Eicosanoids in culture medium of mouse dermal fibroblasts with wild-type, C1P-binding-deficient or absent cPLA2α

Group IVA cytosolic phospholipase A2 (cPLA2α) releases arachidonic acid from membrane phospholipids, which is then converted to prostaglandins, HETEs and other eicosanoids. The sphingolipid ceramide-1-phosphate (C1P) binds and activates cPLA2α, and the knock-in (KI) mice carry a cPLA2α whose C1P-binding site has been ablated. Primary dermal fibroblasts from wild-type, KI and cPLA2α knockout mice were left untreated, given the cPLA2α inhibitor pyrrophenone, or, for knockout cells, transduced with virus carrying wild-type or KI-mutant cPLA2α or a control virus. Monolayers were scratch-wounded in serum-free medium, and the medium was collected for targeted eicosanoid measurement.

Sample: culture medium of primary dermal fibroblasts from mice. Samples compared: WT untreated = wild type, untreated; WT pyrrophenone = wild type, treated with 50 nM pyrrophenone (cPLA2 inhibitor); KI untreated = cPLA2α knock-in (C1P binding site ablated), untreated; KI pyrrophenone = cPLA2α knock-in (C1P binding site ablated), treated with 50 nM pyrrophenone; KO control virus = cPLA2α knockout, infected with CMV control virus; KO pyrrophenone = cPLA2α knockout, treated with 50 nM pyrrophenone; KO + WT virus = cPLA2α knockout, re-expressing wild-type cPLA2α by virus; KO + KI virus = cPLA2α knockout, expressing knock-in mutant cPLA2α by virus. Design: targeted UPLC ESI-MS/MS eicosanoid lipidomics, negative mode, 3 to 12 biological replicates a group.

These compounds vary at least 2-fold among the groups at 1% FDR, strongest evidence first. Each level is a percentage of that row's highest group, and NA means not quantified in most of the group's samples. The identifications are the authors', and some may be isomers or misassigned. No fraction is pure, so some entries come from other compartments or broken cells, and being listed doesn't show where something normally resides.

Molecule,WT untreated,WT pyrrophenone,KI untreated,KI pyrrophenone,KO control virus,KO pyrrophenone,KO + WT virus,KO + KI virus
6-Keto-prostaglandin F1alpha,100,<1,53,<1,<1,<1,56,<1
12-HETE,2,7,<1,7,7,3,45,100
PGE2,100,8,52,8,8,3,63,7
TXB2,11,11,6,10,11,5,85,100
PGE1,77,11,39,10,12,3,100,11
Prostaglandin F2alpha,100,14,52,14,12,3,71,16
"8,9-DiHETrE",22,20,12,16,20,11,90,100
15-HETE,36,34,20,32,37,13,56,100
"11,12-DiHETrE",25,27,14,30,28,22,95,100
"14,15-DiHETrE",31,24,16,27,26,22,99,100
5-HETE,1,3,100,4,3,1,8,20
"14,15-EET",21,41,19,25,39,19,52,100
Prostaglandin A2,85,49,44,46,50,48,100,54
20-HETE,100,84,50,93,85,91,62,48

Prostaglandins such as PGE2, PGF2α and 6-keto-PGF1α are highest in untreated wild-type cells and are partly restored in knockout cells by wild-type cPLA2α virus. They stay low with pyrrophenone and in knockout cells given control virus, which fits their dependence on cPLA2α. KI cells have the most 5-HETE and about half the wild-type PGE2, whereas knockout cells given the KI-mutant virus peak instead in 12-HETE, TXB2 and the DiHETrEs.